**Protein profiles of ten human liver cancer cell lines and immortalised PH5CH hepatocytes (1 to 218 of 7414)**

The panel covers hepatocellular carcinoma lines of varying differentiation (HuH-7, HuH-1, Hep3B, PLC/PRF/5, SNU-182, SNU-387, HLE, HLF) and two hepatoblastoma lines (HuH-6, HepG2). HLE and HLF come from the same patient's tumour and are highly dedifferentiated. The non-neoplastic comparison is PH5CH, a hepatocyte line immortalised with SV40 large T antigen. All cells were grown untreated in serum-containing medium, in a study of how liver tumour lines differ in sensitivity to growth inhibition by interferon-β.

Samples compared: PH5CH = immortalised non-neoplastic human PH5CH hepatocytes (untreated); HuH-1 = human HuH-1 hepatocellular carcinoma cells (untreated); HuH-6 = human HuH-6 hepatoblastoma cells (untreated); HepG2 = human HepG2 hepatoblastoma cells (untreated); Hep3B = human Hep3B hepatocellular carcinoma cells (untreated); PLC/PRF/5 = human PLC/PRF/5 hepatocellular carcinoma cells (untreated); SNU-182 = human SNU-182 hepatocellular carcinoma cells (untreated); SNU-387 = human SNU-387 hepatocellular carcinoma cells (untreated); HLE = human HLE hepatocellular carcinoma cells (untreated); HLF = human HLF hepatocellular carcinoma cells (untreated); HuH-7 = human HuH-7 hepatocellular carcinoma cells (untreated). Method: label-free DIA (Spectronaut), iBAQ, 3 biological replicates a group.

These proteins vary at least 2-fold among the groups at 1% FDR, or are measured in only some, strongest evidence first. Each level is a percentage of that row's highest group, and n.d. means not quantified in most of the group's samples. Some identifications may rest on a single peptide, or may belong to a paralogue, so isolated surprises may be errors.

symbol,name,PH5CH,HuH-1,HuH-6,HepG2,Hep3B,PLC/PRF/5,SNU-182,SNU-387,HLE,HLF,HuH-7
ANXA1,Annexin A1,7,24,3,<1,<1,9,17,100,9,9,2
MSN,Moesin,26,19,20,<1,4,15,16,100,17,18,<1
NQO1,NAD(P)H dehydrogenase [quinone] 1,7,100,<1,42,<1,13,<1,2,5,5,7
AKR1C1,Aldo-keto reductase family 1 member C1,<1,100,<1,8,<1,4,<1,3,<1,<1,3
PRDX2,Peroxiredoxin-2,35,42,54,75,70,31,100,42,<1,<1,77
AKR1B10,Aldo-keto reductase family 1 member B10,<1,100,<1,<1,<1,<1,<1,1,<1,<1,<1
SQOR,"Sulfide:quinone oxidoreductase, mitochondrial",22,23,2,13,19,100,<1,44,77,73,<1
A1CF,APOBEC1 complementation factor,<1,76,15,31,42,37,1,<1,<1,<1,100
PFKP,"ATP-dependent 6-phosphofructokinase, platelet type",58,29,60,2,<1,6,39,79,73,100,<1
RPS6KA3,Ribosomal protein S6 kinase alpha-3,8,18,10,50,<1,40,88,13,6,6,100
CPT1A,"Carnitine O-palmitoyltransferase 1, liver isoform",2,13,n.d.,2,1,18,2,100,7,6,<1
DNAJB4,DnaJ homolog subfamily B member 4,17,100,<1,11,8,14,17,40,12,12,17
MVP,Major vault protein,15,6,1,8,<1,40,20,100,62,80,<1
NES,Nestin,5,3,3,2,42,<1,20,13,<1,<1,100
H1-3,Histone H1.3,57,7,6,1,<1,8,n.d.,100,10,12,24
ANXA2,Annexin A2,59,37,31,<1,18,23,92,100,35,40,23
MTAP,S-methyl-5'-thioadenosine phosphorylase,32,30,40,50,57,19,100,<1,42,37,38
CCN2,CCN family member 2,21,2,<1,24,8,2,100,28,12,9,18
CAVIN1,Caveolae-associated protein 1,24,4,<1,1,3,2,17,100,54,55,1
MAOB,Amine oxidase [flavin-containing] B,<1,74,<1,51,60,2,8,<1,<1,<1,100
MTTP,Microsomal triglyceride transfer protein large subunit,n.d.,61,<1,32,46,23,<1,n.d.,<1,<1,100
CKB,Creatine kinase B-type,2,7,100,6,13,3,12,<1,<1,<1,34
ALDH1A1,Aldehyde dehydrogenase 1A1,<1,100,<1,11,36,41,<1,<1,22,3,44
CPS1,"Carbamoyl-phosphate synthase [ammonia], mitochondrial",<1,2,<1,<1,<1,100,<1,<1,<1,<1,<1
ANXA3,Annexin A3,38,9,76,11,49,16,100,49,<1,<1,47
GSTP1,Glutathione S-transferase P,13,<1,43,<1,<1,100,19,<1,7,7,32
SLC2A3,"Solute carrier family 2, facilitated glucose transporter member 3",<1,n.d.,100,6,<1,3,5,<1,<1,<1,n.d.
CTSZ,Cathepsin Z,36,19,n.d.,<1,22,8,65,100,n.d.,n.d.,16
DDX3Y,ATP-dependent RNA helicase DDX3Y,8,46,39,78,<1,<1,100,<1,<1,<1,<1
AKR1C3,Aldo-keto reductase family 1 member C3,<1,100,2,6,<1,3,<1,2,<1,<1,<1
CDKN2A,Cyclin-dependent kinase inhibitor 2A,76,<1,13,6,100,2,63,n.d.,<1,<1,1
ASS1,Argininosuccinate synthase,<1,2,2,2,3,100,2,1,<1,<1,<1
PAH,Phenylalanine-4-hydroxylase,<1,7,<1,11,19,100,<1,<1,n.d.,<1,18
ME1,NADP-dependent malic enzyme,8,100,41,<1,11,40,9,44,3,4,15
GNE,Bifunctional UDP-N-acetylglucosamine 2-epimerase/N-acetylmannosamine kinase,24,48,<1,25,31,100,36,40,28,28,35
H1-1,Histone H1.1,6,24,<1,<1,8,n.d.,n.d.,8,20,17,100
PCK2,"Phosphoenolpyruvate carboxykinase [GTP], mitochondrial",2,9,17,100,8,27,3,7,2,2,7
VIM,Vimentin,32,10,<1,<1,34,2,13,15,100,94,44
AGR2,Anterior gradient protein 2 homolog,43,74,100,<1,<1,71,<1,1,<1,<1,2
HNMT,Histamine N-methyltransferase,5,23,13,100,19,53,28,94,<1,<1,66
CPVL,Probable serine carboxypeptidase CPVL,n.d.,<1,62,100,9,n.d.,26,n.d.,<1,n.d.,14
PECR,Peroxisomal trans-2-enoyl-CoA reductase,<1,30,<1,88,46,100,<1,<1,13,23,20
MYOF,Myoferlin,57,17,41,<1,<1,12,19,51,100,98,2
EHD2,EH domain-containing protein 2,23,2,1,<1,5,2,21,100,67,88,2
MFGE8,Lactadherin,7,<1,100,2,2,13,21,12,12,12,13
ABAT,"4-aminobutyrate aminotransferase, mitochondrial",<1,2,5,100,18,<1,3,<1,<1,n.d.,3
SEMA3C,Semaphorin-3C,8,n.d.,n.d.,n.d.,<1,<1,97,59,100,79,<1
LGALS1,Galectin-1,13,<1,3,1,2,<1,10,100,13,6,<1
ARHGEF16,Rho guanine nucleotide exchange factor 16,8,1,100,12,39,16,11,<1,1,2,12
ATL3,Atlastin-3,23,38,19,<1,10,40,37,57,35,36,100
GPX8,Probable glutathione peroxidase 8,25,n.d.,18,<1,n.d.,23,100,74,37,27,28
S100A6,Protein S100-A6,5,11,2,<1,<1,<1,1,100,10,4,<1
TUBA4A,Tubulin alpha-4A chain,9,49,3,2,3,28,7,100,<1,<1,3
SLC12A2,Solute carrier family 12 member 2,8,<1,37,4,14,100,34,9,10,9,25
PHYHIPL,Phytanoyl-CoA hydroxylase-interacting protein-like,n.d.,28,6,100,57,21,<1,n.d.,n.d.,n.d.,5
AKAP12,A-kinase anchor protein 12,26,6,2,17,3,27,77,<1,75,100,3
OAT,"Ornithine aminotransferase, mitochondrial",22,9,84,13,2,100,46,25,23,23,38
SH3KBP1,SH3 domain-containing kinase-binding protein 1,15,1,6,6,8,7,32,100,66,57,23
PHYH,"Phytanoyl-CoA dioxygenase, peroxisomal",<1,4,7,4,5,100,1,3,4,4,10
LAD1,Ladinin-1,15,16,22,31,100,n.d.,<1,n.d.,n.d.,n.d.,18
ALDH1B1,"Aldehyde dehydrogenase X, mitochondrial",7,13,31,100,29,34,31,11,3,3,10
MGST2,Microsomal glutathione S-transferase 2,20,37,71,100,31,68,13,15,1,<1,57
NNMT,Nicotinamide N-methyltransferase,49,<1,<1,<1,<1,6,100,39,8,9,<1
SULT1A1,Sulfotransferase 1A1,21,21,55,100,18,16,1,<1,<1,<1,5
AKR1B1,Aldo-keto reductase family 1 member B1,67,94,33,25,<1,8,21,100,<1,n.d.,12
SYNPO,Synaptopodin,7,3,9,<1,<1,1,100,7,4,5,4
BASP1,Brain acid soluble protein 1,100,<1,28,<1,<1,<1,47,1,43,43,<1
ICAM1,Intercellular adhesion molecule 1,90,11,13,61,37,100,<1,13,n.d.,1,81
S100A10,Protein S100-A10,21,63,53,1,3,26,93,100,40,58,21
MYH9,Myosin-9,39,18,38,7,<1,26,48,100,23,67,33
EPCAM,Epithelial cell adhesion molecule,<1,3,100,8,33,n.d.,2,<1,<1,<1,5
GATA4,Transcription factor GATA-4,n.d.,46,<1,43,91,14,8,n.d.,n.d.,<1,100
UGT1A7,UDP-glucuronosyltransferase 1A7,<1,100,<1,<1,<1,<1,n.d.,88,n.d.,n.d.,<1
TMT1A,Thiol S-methyltransferase TMT1A,2,85,7,100,24,94,2,17,3,2,29
SH3BGRL2,SH3 domain-binding glutamic acid-rich-like protein 2,<1,100,29,59,61,50,10,n.d.,2,n.d.,30
DSP,Desmoplakin,<1,19,100,47,64,35,33,6,3,1,14
IFT27,Intraflagellar transport protein 27 homolog,61,2,69,<1,n.d.,46,77,57,63,100,43
PPL,Periplakin,4,<1,18,4,14,5,9,100,33,18,3
ITGA3,Integrin alpha-3,29,n.d.,4,n.d.,n.d.,<1,7,59,91,100,<1
RAC2,Ras-related C3 botulinum toxin substrate 2,5,n.d.,8,<1,<1,n.d.,7,100,n.d.,n.d.,<1
GSTM3,Glutathione S-transferase Mu 3,22,100,<1,35,48,70,95,42,35,30,62
GSTA1,Glutathione S-transferase A1,<1,100,4,<1,<1,<1,<1,<1,<1,<1,<1
CMBL,Carboxymethylenebutenolidase homolog,3,100,52,19,<1,14,19,25,4,8,4
CAV1,Caveolin-1,19,<1,<1,n.d.,<1,<1,12,100,29,14,<1
AKR1C2,Aldo-keto reductase family 1 member C2,<1,100,6,41,n.d.,78,n.d.,2,n.d.,n.d.,<1
ANXA6,Annexin A6,34,2,100,41,<1,<1,58,84,26,50,36
COL1A1,Collagen alpha-1(I) chain,<1,<1,<1,<1,<1,<1,100,7,<1,<1,<1
GCA,Grancalcin,23,72,<1,47,64,23,100,24,22,23,53
FSTL1,Follistatin-related protein 1,25,n.d.,<1,n.d.,<1,n.d.,100,3,2,1,<1
ASGR1,Asialoglycoprotein receptor 1,n.d.,51,16,100,63,51,<1,n.d.,n.d.,n.d.,23
APBB1IP,Amyloid beta A4 precursor protein-binding family B member 1-interacting protein,<1,<1,<1,<1,<1,<1,<1,22,100,66,6
CNN1,Calponin-1,14,<1,<1,2,<1,<1,100,5,2,1,5
LGALS3BP,Galectin-3-binding protein,39,15,25,71,46,49,29,100,82,61,<1
CD44,CD44 antigen,20,<1,10,n.d.,n.d.,<1,9,84,100,73,1
NAPRT,Nicotinate phosphoribosyltransferase,11,21,n.d.,<1,100,15,12,19,n.d.,n.d.,35
AMT,"Aminomethyltransferase, mitochondrial",n.d.,24,100,82,41,n.d.,n.d.,<1,n.d.,<1,35
SPARC,SPARC,10,n.d.,8,<1,n.d.,n.d.,100,38,12,12,1
FN1,Fibronectin,18,32,100,46,10,4,76,31,1,2,28
F11R,Junctional adhesion molecule A,10,14,100,18,78,28,6,2,9,7,24
UCHL1,Ubiquitin carboxyl-terminal hydrolase isozyme L1,45,n.d.,<1,<1,12,19,100,n.d.,70,74,9
JAG1,Protein jagged-1,4,14,31,26,51,5,5,8,<1,<1,100
LDHB,L-lactate dehydrogenase B chain,43,25,25,5,2,100,18,20,22,21,3
MISP,Mitotic interactor and substrate of PLK1,17,99,100,5,4,32,1,<1,n.d.,<1,1
PTGR1,Prostaglandin reductase 1,2,100,40,2,<1,<1,2,21,n.d.,<1,7
ALDH5A1,"Succinate-semialdehyde dehydrogenase, mitochondrial",5,41,28,100,10,25,32,n.d.,1,1,20
TAPBP,Tapasin,21,14,2,16,3,27,6,100,18,23,3
PROCR,Endothelial protein C receptor,37,32,31,n.d.,n.d.,6,78,94,100,78,<1
PSMB10,Proteasome subunit beta type-10,14,13,<1,6,<1,3,1,100,7,10,2
RTKN,Rhotekin,<1,26,51,47,100,55,73,<1,64,56,41
LAMA5,Laminin subunit alpha-5,12,5,74,100,59,46,62,<1,4,3,41
FHL1,Four and a half LIM domains protein 1,6,<1,<1,<1,n.d.,<1,100,23,2,1,n.d.
TGFB1I1,Transforming growth factor beta-1-induced transcript 1 protein,18,n.d.,n.d.,2,<1,<1,100,26,31,46,<1
L1RE1,LINE-1 retrotransposable element ORF1 protein,1,47,100,3,5,6,76,23,33,26,88
GK,Glycerol kinase,5,25,1,100,28,81,8,8,4,8,34
NXN,Nucleoredoxin,72,n.d.,43,37,100,26,56,86,36,37,2
FTL,Ferritin light chain,8,21,1,21,7,19,10,25,8,8,100
SRGAP1,SLIT-ROBO Rho GTPase-activating protein 1,52,100,55,33,1,50,30,68,100,78,3
AS3MT,Arsenite methyltransferase,1,2,6,5,9,100,4,<1,<1,<1,12
PALMD,Palmdelphin,<1,10,<1,33,59,n.d.,33,3,n.d.,n.d.,100
CHMP4A,Charged multivesicular body protein 4a,43,n.d.,50,100,78,<1,28,90,56,61,42
DHRS2,"Dehydrogenase/reductase SDR family member 2, mitochondrial",<1,<1,n.d.,100,n.d.,<1,<1,n.d.,<1,<1,<1
GBE1,"1,4-alpha-glucan-branching enzyme",10,87,18,27,14,57,2,100,19,14,19
GALNT7,N-acetylgalactosaminyltransferase 7,31,28,67,n.d.,26,88,22,24,86,100,<1
KCTD14,BTB/POZ domain-containing protein KCTD14,15,21,39,40,<1,51,n.d.,100,2,4,n.d.
GLDC,"Glycine dehydrogenase (decarboxylating), mitochondrial",<1,14,100,83,50,33,<1,<1,1,2,77
PRPH,Peripherin,26,7,<1,n.d.,24,2,8,11,100,92,45
SERPINB5,Serpin B5,<1,n.d.,100,n.d.,n.d.,<1,2,21,<1,<1,n.d.
TMEM132A,Transmembrane protein 132A,8,2,7,5,6,<1,100,n.d.,3,6,14
FABP3,"Fatty acid-binding protein, heart",<1,n.d.,29,n.d.,1,n.d.,100,n.d.,n.d.,n.d.,8
PYCR1,"Pyrroline-5-carboxylate reductase 1, mitochondrial",10,10,21,100,7,56,33,66,<1,1,27
AK4,"Adenylate kinase 4, mitochondrial",9,100,80,87,9,29,16,53,3,2,34
TUBB2B,Tubulin beta-2B chain,19,2,1,8,14,89,94,<1,22,9,100
TGM2,Protein-glutamine gamma-glutamyltransferase 2,17,17,2,11,8,70,100,34,3,2,8
FABP1,"Fatty acid-binding protein, liver",<1,100,n.d.,32,31,2,n.d.,n.d.,n.d.,<1,45
RBP1,Retinol-binding protein 1,6,1,3,78,100,n.d.,33,<1,1,<1,44
CAPN2,Calpain-2 catalytic subunit,36,6,31,4,16,21,53,100,67,69,3
EPN2,Epsin-2,12,7,5,5,3,2,100,8,36,35,3
TNC,Tenascin,2,n.d.,<1,<1,<1,n.d.,14,100,42,28,<1
S100A4,Protein S100-A4,9,19,100,<1,<1,n.d.,3,12,2,2,4
CRYAB,Alpha-crystallin B chain,n.d.,27,100,<1,10,6,81,5,<1,n.d.,<1
THBS1,Thrombospondin-1,43,4,6,5,8,<1,64,100,4,3,6
PDLIM4,PDZ and LIM domain protein 4,19,n.d.,5,1,<1,<1,100,<1,<1,n.d.,<1
BICC1,Protein bicaudal C homolog 1,65,12,n.d.,<1,37,21,11,2,100,97,27
ANXA8,Annexin A8,100,n.d.,<1,n.d.,n.d.,2,57,23,<1,<1,n.d.
MAL2,Protein MAL2,n.d.,18,16,37,75,n.d.,<1,4,1,<1,100
B2M,Beta-2-microglobulin,12,13,1,7,3,16,3,100,7,12,4
COL18A1,Collagen alpha-1(XVIII) chain,10,1,70,14,63,9,100,33,89,47,17
ITGA11,Integrin alpha-11,15,n.d.,n.d.,n.d.,<1,n.d.,100,44,<1,<1,<1
EPHX1,Epoxide hydrolase 1,6,100,13,15,7,6,12,17,2,2,13
NUP210,Nuclear pore membrane glycoprotein 210,32,13,71,61,100,24,64,<1,8,3,32
ANXA4,Annexin A4,4,15,41,37,38,100,8,16,5,5,41
DCBLD2,"Discoidin, CUB and LCCL domain-containing protein 2",34,<1,n.d.,8,<1,n.d.,21,46,87,100,2
DECR2,"Peroxisomal 2,4-dienoyl-CoA reductase [(3E)-enoyl-CoA-producing]",43,3,42,62,100,9,2,34,51,45,55
ITGA1,Integrin alpha-1,12,34,<1,49,96,61,38,75,17,21,100
RFXAP,Regulatory factor X-associated protein,100,45,<1,63,78,49,47,56,55,60,36
ENTPD5,Nucleoside diphosphate phosphatase ENTPD5,<1,100,n.d.,16,20,2,1,<1,n.d.,<1,23
CHDH,"Choline dehydrogenase, mitochondrial",n.d.,24,69,100,33,13,6,n.d.,<1,<1,21
GPX7,Glutathione peroxidase 7,6,5,100,38,83,<1,<1,17,<1,<1,47
C4A,Complement C4-A,15,5,7,100,11,2,18,46,5,5,41
L1CAM,Neural cell adhesion molecule L1,35,<1,<1,9,1,<1,12,100,n.d.,n.d.,n.d.
PTGFRN,Prostaglandin F2 receptor negative regulator,100,27,24,5,14,12,66,37,<1,<1,13
SNTB1,Beta-1-syntrophin,9,24,27,100,35,16,3,n.d.,n.d.,n.d.,75
MAP1B,Microtubule-associated protein 1B,34,<1,8,17,<1,2,100,27,61,26,29
HIC2,Hypermethylated in cancer 2 protein,n.d.,n.d.,7,100,86,<1,19,n.d.,n.d.,n.d.,18
HLA-B,"HLA class I histocompatibility antigen, B alpha chain",20,7,n.d.,1,2,7,5,100,6,10,3
PDLIM3,PDZ and LIM domain protein 3,<1,100,8,10,2,n.d.,9,21,n.d.,n.d.,40
PHLDB1,Pleckstrin homology-like domain family B member 1,62,1,19,22,67,43,37,62,100,97,39
HPD,4-hydroxyphenylpyruvate dioxygenase,<1,80,12,100,11,<1,n.d.,n.d.,n.d.,<1,<1
GSTM1,Glutathione S-transferase Mu 1,<1,20,35,7,2,33,12,19,<1,1,100
FSCN1,Fascin,34,<1,100,33,9,1,82,32,7,21,6
SVIL,Supervillin,25,3,17,11,6,17,12,55,83,100,6
NADK2,"NAD kinase 2, mitochondrial",9,19,33,17,100,18,35,18,4,4,54
GCLC,Glutamate--cysteine ligase catalytic subunit,6,100,19,29,12,31,10,8,4,3,7
PITPNM1,Membrane-associated phosphatidylinositol transfer protein 1,21,1,11,5,16,15,25,100,21,22,29
EGFR,Epidermal growth factor receptor,48,32,34,1,74,50,12,55,64,100,75
RGN,Regucalcin,2,100,56,32,9,9,<1,1,n.d.,n.d.,30
GTSF1,Gametocyte-specific factor 1,n.d.,17,5,n.d.,<1,50,n.d.,n.d.,93,100,18
SORBS1,Sorbin and SH3 domain-containing protein 1,n.d.,11,16,73,38,100,1,n.d.,n.d.,<1,50
RIN1,Ras and Rab interactor 1,13,4,5,4,1,3,6,100,35,31,2
CKM,Creatine kinase M-type,<1,10,100,6,86,5,30,<1,n.d.,<1,44
CA2,Carbonic anhydrase 2,<1,30,<1,n.d.,4,100,n.d.,<1,n.d.,<1,59
LMNA,Prelamin-A/C,14,17,10,14,9,9,4,100,34,40,9
SELENBP1,Methanethiol oxidase,82,100,53,99,89,n.d.,89,69,n.d.,<1,46
SFN,14-3-3 protein sigma,20,85,36,5,1,21,4,100,<1,<1,19
FRRS1,Ferric-chelate reductase 1,n.d.,76,29,31,54,40,<1,9,6,8,100
ANPEP,Aminopeptidase N,2,24,8,63,16,100,1,71,<1,<1,25
FAM107B,Protein FAM107B,100,36,32,26,69,93,7,11,<1,<1,55
TKFC,Triokinase/FMN cyclase,3,12,8,100,14,15,17,5,7,8,18
CCN1,CCN family member 1,42,<1,15,8,12,1,92,100,67,46,17
PDP1,"[Pyruvate dehydrogenase [acetyl-transferring]]-phosphatase 1, mitochondrial",45,3,12,6,5,16,100,56,21,21,3
DHRS1,Dehydrogenase/reductase SDR family member 1,20,38,46,100,3,42,25,30,23,27,33
ARID3A,AT-rich interactive domain-containing protein 3A,<1,6,20,65,67,14,19,n.d.,2,5,100
ATP2B4,Plasma membrane calcium-transporting ATPase 4,15,1,3,8,2,n.d.,18,100,16,28,8
HTATIP2,Protein HTATIP2,10,100,1,<1,16,44,6,40,3,4,13
SFXN3,Sideroflexin-3,31,4,12,14,6,25,30,100,36,39,8
FKBP14,Peptidyl-prolyl cis-trans isomerase FKBP14,34,1,14,24,31,56,100,43,31,41,34
GCLM,Glutamate--cysteine ligase regulatory subunit,7,100,16,6,4,24,4,20,12,13,14
SERPINE1,Plasminogen activator inhibitor 1,20,3,2,6,<1,<1,6,50,100,94,3
SARDH,"Sarcosine dehydrogenase, mitochondrial",<1,16,24,100,30,22,<1,n.d.,<1,<1,95
BCAM,Basal cell adhesion molecule,23,<1,22,44,66,12,95,<1,10,2,100
NR3C1,Glucocorticoid receptor,45,24,1,13,16,28,23,100,90,48,12
C3,Complement C3,14,7,6,100,46,18,6,26,4,4,16
KYNU,Kynureninase,<1,100,n.d.,13,<1,46,n.d.,19,<1,<1,<1
IFI35,Interferon-induced 35 kDa protein,34,56,n.d.,4,10,51,n.d.,100,95,98,10
VIL1,Villin-1,<1,40,23,56,100,5,<1,n.d.,<1,n.d.,80
HMGA2,High mobility group protein HMGI-C,8,1,9,36,25,15,46,6,100,79,28
LIMD2,LIM domain-containing protein 2,53,3,4,24,100,9,78,n.d.,2,n.d.,47
PLIN2,Perilipin-2,5,19,15,44,29,12,4,7,8,7,100
HTRA1,Serine protease HTRA1,4,<1,n.d.,<1,<1,<1,29,100,n.d.,n.d.,<1
S100A13,Protein S100-A13,10,3,56,7,7,29,100,34,3,4,15
REEP6,Receptor expression-enhancing protein 6,7,18,100,52,25,61,8,3,3,3,64
GLIPR2,Golgi-associated plant pathogenesis-related protein 1,20,n.d.,5,n.d.,6,2,100,31,12,10,5
CRIP2,Cysteine-rich protein 2,60,3,10,30,100,<1,73,73,13,12,12
ITGA2,Integrin alpha-2,1,2,18,14,11,12,7,100,2,<1,7
TUBB3,Tubulin beta-3 chain,14,2,37,37,3,5,100,15,44,52,18
GSTM4,Glutathione S-transferase Mu 4,<1,100,41,7,3,76,n.d.,8,<1,n.d.,16
STXBP6,Syntaxin-binding protein 6,n.d.,76,56,100,40,n.d.,37,n.d.,<1,n.d.,20
MAGED1,Melanoma-associated antigen D1,23,25,56,35,16,63,100,42,22,11,<1

Hepatocyte proteins such as MTTP and MAOB are low or not detected in SNU-387, HLE and HLF, which instead have high major vault protein, CAVIN1 and platelet-type phosphofructokinase. This pattern fits a dedifferentiated, mesenchymal-like state. HuH-1 has by far the highest levels of AKR1C1, AKR1C3, AKR1B10 and NQO1, which are classic targets of the NRF2 antioxidant pathway; SNU-182, SNU-387 and HepG2 were grown in RPMI and the other lines in DMEM, so some differences may reflect the medium.